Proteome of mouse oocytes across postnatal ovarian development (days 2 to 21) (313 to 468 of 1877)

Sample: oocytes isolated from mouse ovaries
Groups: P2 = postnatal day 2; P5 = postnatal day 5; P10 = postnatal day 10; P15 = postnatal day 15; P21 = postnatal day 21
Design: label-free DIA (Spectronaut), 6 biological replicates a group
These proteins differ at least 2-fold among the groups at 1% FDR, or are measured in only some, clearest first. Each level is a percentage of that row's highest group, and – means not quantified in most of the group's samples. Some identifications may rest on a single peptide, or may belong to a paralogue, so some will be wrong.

Dlgap5 [Q8K4R9] | P2 = 18, P5 = 25, P10 = 47, P15 = 87, P21 = 100
Msh6 [P54276] | P2 = 100, P5 = 26, P10 = 20, P15 = 12, P21 = 10
Slc7a6os [Q7TPE5] | P2 = 9, P5 = 20, P10 = 22, P15 = 80, P21 = 100
Flna [Q8BTM8] | P2 = 12, P5 = 37, P10 = 48, P15 = 100, P21 = 76
Ddx39b [Q9Z1N5] | P2 = 100, P5 = 62, P10 = 51, P15 = 24, P21 = 19
Arrdc1 [Q99KN1] | P2 = 12, P5 = 35, P10 = 48, P15 = 91, P21 = 100
Csad [Q9DBE0] | P2 = 13, P5 = 24, P10 = 60, P15 = 65, P21 = 100
Lrpprc [Q6PB66] | P2 = 100, P5 = 61, P10 = 40, P15 = 21, P21 = 20
Aldh9a1 [Q9JLJ2] | P2 = 20, P5 = 37, P10 = 51, P15 = 78, P21 = 100
Pfas [Q5SUR0] | P2 = 100, P5 = 38, P10 = 25, P15 = 17, P21 = 15
Cad [B2RQC6] | P2 = 100, P5 = 49, P10 = 30, P15 = 20, P21 = 14
Pde3a [Q9Z0X4] | P2 = 14, P5 = 64, P10 = 55, P15 = 76, P21 = 100
Abr [Q5SSL4] | P2 = 13, P5 = 78, P10 = 100, P15 = 88, P21 = 88
Wbp11 [Q923D5] | P2 = 100, P5 = 60, P10 = 44, P15 = 19, P21 = 15
Hsd17b7 [O88736] | P2 = 13, P5 = 71, P10 = 93, P15 = 100, P21 = 98
Lyplal1 [Q3UFF7] | P2 = 100, P5 = 30, P10 = 22, P15 = 7, P21 = 1
Ube2g1 [P62254] | P2 = 11, P5 = 30, P10 = 44, P15 = 90, P21 = 100
Atp2c1 [Q3UZR5] | P2 = 17, P5 = 30, P10 = 36, P15 = 77, P21 = 100
Paox [Q8C0L6] | P2 = 15, P5 = 39, P10 = 60, P15 = 100, P21 = 100
Sf3b2 [Q3UJB0] | P2 = 100, P5 = 52, P10 = 41, P15 = 20, P21 = 17
Adss1 [P28650] | P2 = 16, P5 = 73, P10 = 100, P15 = 67, P21 = 68
Nudc [O35685] | P2 = 19, P5 = 63, P10 = 100, P15 = 88, P21 = 84
Rab3d [P35276] | P2 = 39, P5 = 12, P10 = 12, P15 = 72, P21 = 100
Smarcc1 [P97496] | P2 = 100, P5 = 89, P10 = 62, P15 = 24, P21 = 19
Smchd1 [Q6P5D8] | P2 = 100, P5 = 19, P10 = 17, P15 = 17, P21 = 14
Acaa1a [Q921H8] | P2 = 13, P5 = 63, P10 = 100, P15 = 49, P21 = 70
Srsf11 [Q3UIX4] | P2 = 100, P5 = 59, P10 = 35, P15 = 10, P21 = 5
Sfpq [Q8VIJ6] | P2 = 100, P5 = 64, P10 = 50, P15 = 26, P21 = 20
Rbm38 [Q62176] | P2 = 2, P5 = 23, P10 = 22, P15 = 64, P21 = 100
Pls1 [Q3V0K9] | P2 = 21, P5 = 71, P10 = 83, P15 = 100, P21 = 93
Ankrd44 [B2RXR6] | P2 = 8, P5 = 57, P10 = 77, P15 = 100, P21 = 83
Fxr2 [Q6P5B5] | P2 = 21, P5 = 23, P10 = 18, P15 = 67, P21 = 100
Api5 [O35841] | P2 = 100, P5 = 63, P10 = 50, P15 = 23, P21 = 15
Usp46 [P62069] | P2 = 10, P5 = 25, P10 = 29, P15 = 53, P21 = 100
Tbl2 [Q9R099] | P2 = 100, P5 = 37, P10 = 17, P15 = 13, P21 = 9
Dnajc3 [Q91YW3] | P2 = 20, P5 = 51, P10 = 55, P15 = 85, P21 = 100
Tubb4a [Q9D6F9] | P2 = 16, P5 = 40, P10 = 59, P15 = 78, P21 = 100
Reep2 [Q8VCD6] | P2 = 12, P5 = 36, P10 = 82, P15 = 100, P21 = 90
Psmd9 [Q9CR00] | P2 = 23, P5 = 31, P10 = 41, P15 = 90, P21 = 100
Shmt2 [Q9CZN7] | P2 = 100, P5 = 51, P10 = 30, P15 = 21, P21 = 14
Specc1l [Q2KN98] | P2 = 16, P5 = 69, P10 = 57, P15 = 89, P21 = 100
Acadm [P45952] | P2 = 100, P5 = 65, P10 = 52, P15 = 11, P21 = 14
Srm [Q64674] | P2 = 20, P5 = 40, P10 = 51, P15 = 72, P21 = 100
Aarsd1 [Q3THG9] | P2 = 72, P5 = 83, P10 = 100, P15 = 30, P21 = 14
Calr [P14211] | P2 = 23, P5 = 59, P10 = 59, P15 = 83, P21 = 100
Mtrex [Q9CZU3] | P2 = 100, P5 = 32, P10 = 29, P15 = 13, P21 = 14
Prkacb [P68181] | P2 = 100, P5 = 59, P10 = 40, P15 = 12, P21 = 8
Pdia4 [P08003] | P2 = 25, P5 = 56, P10 = 66, P15 = 85, P21 = 100
Mgmt [P26187] | P2 = 100, P5 = 35, P10 = 25, P15 = 12, P21 = 10
Bckdhb [Q6P3A8] | P2 = 100, P5 = 35, P10 = 24, P15 = 18, P21 = 9
Clasp2 [Q8BRT1] | P2 = 100, P5 = 75, P10 = 68, P15 = 22, P21 = 19
Crot [Q9DC50] | P2 = 100, P5 = 24, P10 = 19, P15 = 11, P21 = 18
Oga [Q9EQQ9] | P2 = 56, P5 = 86, P10 = 100, P15 = 27, P21 = 22
Cherp [Q8CGZ0] | P2 = 100, P5 = 44, P10 = 32, P15 = 15, P21 = 9
Usp30 [Q3UN04] | P2 = 14, P5 = 23, P10 = 32, P15 = 72, P21 = 100
Rdh11 [Q9QYF1] | P2 = 16, P5 = 36, P10 = 43, P15 = 94, P21 = 100
Camk2g [Q923T9] | P2 = 19, P5 = 26, P10 = 25, P15 = 59, P21 = 100
Septin2 [P42208] | P2 = 18, P5 = 14, P10 = 23, P15 = 100, P21 = 82
Golga3 [E9QP99] | P2 = 100, P5 = 81, P10 = 67, P15 = 20, P21 = 11
Alyref [O08583] | P2 = 100, P5 = 62, P10 = 57, P15 = 22, P21 = 11
Pdk1 [Q8BFP9] | P2 = 100, P5 = 27, P10 = 11, P15 = 17, P21 = 12
Bclaf1 [Q8K019] | P2 = 100, P5 = 71, P10 = 62, P15 = 21, P21 = 13
Srsf6 [Q3TWW8] | P2 = 100, P5 = 68, P10 = 56, P15 = 17, P21 = 16
Gar1 [Q9CY66] | P2 = 100, P5 = 37, P10 = 26, P15 = 14, P21 = 17
Hmga2 [P52927] | P2 = 11, P5 = 72, P10 = 100, P15 = 63, P21 = 41
Acadsb [Q9DBL1] | P2 = 17, P5 = 25, P10 = 44, P15 = 100, P21 = 99
Sdcbp [O08992] | P2 = 9, P5 = 16, P10 = 60, P15 = 98, P21 = 100
Naa16 [Q9DBB4] | P2 = 20, P5 = 58, P10 = 85, P15 = 100, P21 = 88
Hspa5 [P20029] | P2 = 24, P5 = 65, P10 = 64, P15 = 84, P21 = 100
Dnajc9 [Q91WN1] | P2 = 26, P5 = 18, P10 = 21, P15 = 70, P21 = 100
Itsn2 [B2RR82] | P2 = 7, P5 = 8, P10 = 23, P15 = 100, P21 = 98
Ada [P03958] | P2 = 8, P5 = 42, P10 = 54, P15 = 69, P21 = 100
Hnrnpd [Q60668] | P2 = 100, P5 = 62, P10 = 61, P15 = 36, P21 = 22
Cxadr [P97792] | P2 = 9, P5 = 64, P10 = 100, P15 = 62, P21 = 44
Rnf14 [Q9JI90] | P2 = 17, P5 = 18, P10 = 13, P15 = 92, P21 = 100
Isca1 [Q9D924] | P2 = 35, P5 = 20, P10 = 13, P15 = 63, P21 = 100
Rnf220 [Q9D4L6] | P2 = 14, P5 = 63, P10 = 64, P15 = 92, P21 = 100
Golga4 [Q91VW5] | P2 = 63, P5 = 86, P10 = 100, P15 = 30, P21 = 24
St13 [Q99L47] | P2 = 24, P5 = 43, P10 = 61, P15 = 89, P21 = 100
Hdac2 [P70288] | P2 = 100, P5 = 61, P10 = 50, P15 = 27, P21 = 17
Parp1 [Q921K2] | P2 = 100, P5 = 56, P10 = 42, P15 = 25, P21 = 20
Ncl [P09405] | P2 = 100, P5 = 56, P10 = 47, P15 = 28, P21 = 23
Rfc1 [P35601] | P2 = 100, P5 = 53, P10 = 42, P15 = 24, P21 = 20
Ccar1 [Q8CH18] | P2 = 100, P5 = 48, P10 = 43, P15 = 26, P21 = 16
Klhl13 [Q80TF4] | P2 = 13, P5 = 67, P10 = 66, P15 = 100, P21 = 93
Ccs [Q9WU84] | P2 = 100, P5 = 22, P10 = 16, P15 = 19, P21 = 27
Lamb1 [P02469] | P2 = 11, P5 = 11, P10 = 9, P15 = 44, P21 = 100
Heatr6 [Q6P1G0] | P2 = 20, P5 = 72, P10 = 99, P15 = 100, P21 = 77
U2af1 [Q9D883] | P2 = 100, P5 = 56, P10 = 38, P15 = 20, P21 = 16
Gsta4 [P24472] | P2 = 6, P5 = 65, P10 = 95, P15 = 100, P21 = 94
Tmpo [Q61029] | P2 = 100, P5 = 92, P10 = 80, P15 = 31, P21 = 19
Tmsb15b2 [A2AF31] | P2 = 41, P5 = 13, P10 = 7, P15 = 95, P21 = 100
Mat2b [Q99LB6] | P2 = 25, P5 = 21, P10 = 29, P15 = 79, P21 = 100
Pabpn1 [Q8CCS6] | P2 = 100, P5 = 51, P10 = 41, P15 = 15, P21 = 2
Cltb [Q6IRU5] | P2 = 25, P5 = 59, P10 = 63, P15 = 82, P21 = 100
Coro7 [Q9D2V7] | P2 = 15, P5 = 20, P10 = 46, P15 = 74, P21 = 100
Cdk5 [P49615] | P2 = 17, P5 = 26, P10 = 38, P15 = 70, P21 = 100
Aco2 [Q99KI0] | P2 = 100, P5 = 48, P10 = 35, P15 = 25, P21 = 23
Aida [Q8C4Q6] | P2 = 19, P5 = 33, P10 = 37, P15 = 95, P21 = 100
Ubr5 [A0A2I3BQS6] | P2 = 100, P5 = 66, P10 = 51, P15 = 16, P21 = 17
H2ac20/Hist2h2aa1 [Q64523] | P2 = 100, P5 = 34, P10 = 13, P15 = 6, P21 = 2
E330021D16Rik [Q8BW45] | P2 = 10, P5 = 28, P10 = 38, P15 = 67, P21 = 100
Rdx [P26043] | P2 = 20, P5 = 52, P10 = 78, P15 = 100, P21 = 94
Caprin1 [Q60865] | P2 = 66, P5 = 100, P10 = 74, P15 = 26, P21 = 9
Hpcal1 [P62748] | P2 = 9, P5 = 16, P10 = 14, P15 = 55, P21 = 100
Dlgap4 [B1AZP2] | P2 = 18, P5 = 54, P10 = 79, P15 = 100, P21 = 97
Larp7 [Q05CL8] | P2 = 100, P5 = 30, P10 = 24, P15 = 14, P21 = 14
Srsf1 [Q6PDM2] | P2 = 100, P5 = 47, P10 = 38, P15 = 26, P21 = 24
Ywhab [Q9CQV8] | P2 = 23, P5 = 47, P10 = 61, P15 = 89, P21 = 100
Apex1 [P28352] | P2 = 100, P5 = 21, P10 = 11, P15 = 6, P21 = 5
Rab4b [Q91ZR1] | P2 = 20, P5 = 39, P10 = 51, P15 = 83, P21 = 100
G3bp1 [P97855] | P2 = 100, P5 = 80, P10 = 61, P15 = 27, P21 = 15
Golm1 [Q91XA2] | P2 = 13, P5 = 48, P10 = 55, P15 = 100, P21 = 65
Gid8 [Q9D7M1] | P2 = 40, P5 = 86, P10 = 100, P15 = 31, P21 = 16
Micu2 [Q8CD10] | P2 = 24, P5 = 55, P10 = 63, P15 = 100, P21 = 90
Dhrs1 [Q99L04] | P2 = 18, P5 = 76, P10 = 100, P15 = 63, P21 = 57
Sypl1 [O09117] | P2 = 21, P5 = 35, P10 = 42, P15 = 85, P21 = 100
Ptma [P26350] | P2 = 100, P5 = 65, P10 = 46, P15 = 20, P21 = 21
Hid1 [Q8R1F6] | P2 = 18, P5 = 89, P10 = 100, P15 = 94, P21 = 71
Mgst3 [Q9CPU4] | P2 = 16, P5 = 38, P10 = 48, P15 = 86, P21 = 100
Os9 [Q8K2C7] | P2 = 19, P5 = 32, P10 = 26, P15 = 76, P21 = 100
Nolc1 [A0A286YDA2] | P2 = 100, P5 = 43, P10 = 35, P15 = 21, P21 = 25
Arpc1a [Q9R0Q6] | P2 = 100, P5 = 19, P10 = 11, P15 = 15, P21 = 17
Wdr18 [Q4VBE8] | P2 = 100, P5 = 52, P10 = 44, P15 = 17, P21 = 18
Nlrp4e [Q66X19] | P2 = 5, P5 = 20, P10 = 34, P15 = 63, P21 = 100
Cyp46a1 [Q9WVK8] | P2 = 30, P5 = 100, P10 = 77, P15 = 29, P21 = 20
Ddb1 [Q3U1J4] | P2 = 20, P5 = 36, P10 = 49, P15 = 79, P21 = 100
Tpt1 [P63028] | P2 = 20, P5 = 51, P10 = 63, P15 = 84, P21 = 100
Gbe1 [Q9D6Y9] | P2 = 25, P5 = 71, P10 = 91, P15 = 99, P21 = 100
Hdlbp [Q8VDJ3] | P2 = 29, P5 = 93, P10 = 100, P15 = 100, P21 = 96
Lman2 [Q9DBH5] | P2 = 25, P5 = 21, P10 = 19, P15 = 62, P21 = 100
Actn1 [A1BN54] | P2 = 20, P5 = 62, P10 = 87, P15 = 96, P21 = 100
Ptcd3 [Q14C51] | P2 = 100, P5 = 51, P10 = 25, P15 = 13, P21 = 10
Arpc1b [Q9WV32] | P2 = 15, P5 = 52, P10 = 58, P15 = 90, P21 = 100
Chd4 [Q6PDQ2] | P2 = 100, P5 = 69, P10 = 59, P15 = 34, P21 = 18
Alg10b [Q3UGP8] | P2 = 14, P5 = 33, P10 = 58, P15 = 97, P21 = 100
Elac2 [Q80Y81] | P2 = 100, P5 = 57, P10 = 34, P15 = 21, P21 = 26
Faf2 [Q3TDN2] | P2 = 100, P5 = 41, P10 = 37, P15 = 17, P21 = 12
Gdpd1 [Q9CRY7] | P2 = 23, P5 = 43, P10 = 68, P15 = 94, P21 = 100
Fbxo38 [Q8BMI0] | P2 = 20, P5 = 74, P10 = 100, P15 = 54, P21 = 42
Nhp2 [Q9CRB2] | P2 = 100, P5 = 26, P10 = 18, P15 = 14, P21 = 13
Nme1 [P15532] | P2 = 100, P5 = 55, P10 = 38, P15 = 29, P21 = 22
Fen1 [Q91Z50] | P2 = 100, P5 = 20, P10 = 16, P15 = 8, P21 = 8
P4hb [P09103] | P2 = 27, P5 = 65, P10 = 67, P15 = 92, P21 = 100
Cks2 [P56390] | P2 = 26, P5 = 16, P10 = 19, P15 = 70, P21 = 100
Ctbp1 [O88712] | P2 = 100, P5 = 53, P10 = 48, P15 = 17, P21 = 11
Srrt [Q99MR6] | P2 = 100, P5 = 62, P10 = 50, P15 = 31, P21 = 23
Pex11b [Q9Z210] | P2 = 20, P5 = 74, P10 = 84, P15 = 96, P21 = 100
Hm13 [Q9D8V0] | P2 = 10, P5 = 55, P10 = 63, P15 = 100, P21 = 85
Prkcd [P28867] | P2 = 21, P5 = 47, P10 = 64, P15 = 93, P21 = 100
Luc7l2 [Q7TNC4] | P2 = 100, P5 = 66, P10 = 56, P15 = 22, P21 = 18
Tra2a [A0A0N4SVC2] | P2 = 100, P5 = 59, P10 = 35, P15 = 12, P21 = 7
Gstz1 [A0A1Y7VJZ2] | P2 = 100, P5 = 41, P10 = 30, P15 = 12, P21 = 25
Fubp1 [A0A0G2JGW9] | P2 = 100, P5 = 82, P10 = 75, P15 = 31, P21 = 24
Srsf4 [Q542V3] | P2 = 100, P5 = 59, P10 = 46, P15 = 27, P21 = 21
Tubb6 [Q922F4] | P2 = 12, P5 = 45, P10 = 71, P15 = 97, P21 = 100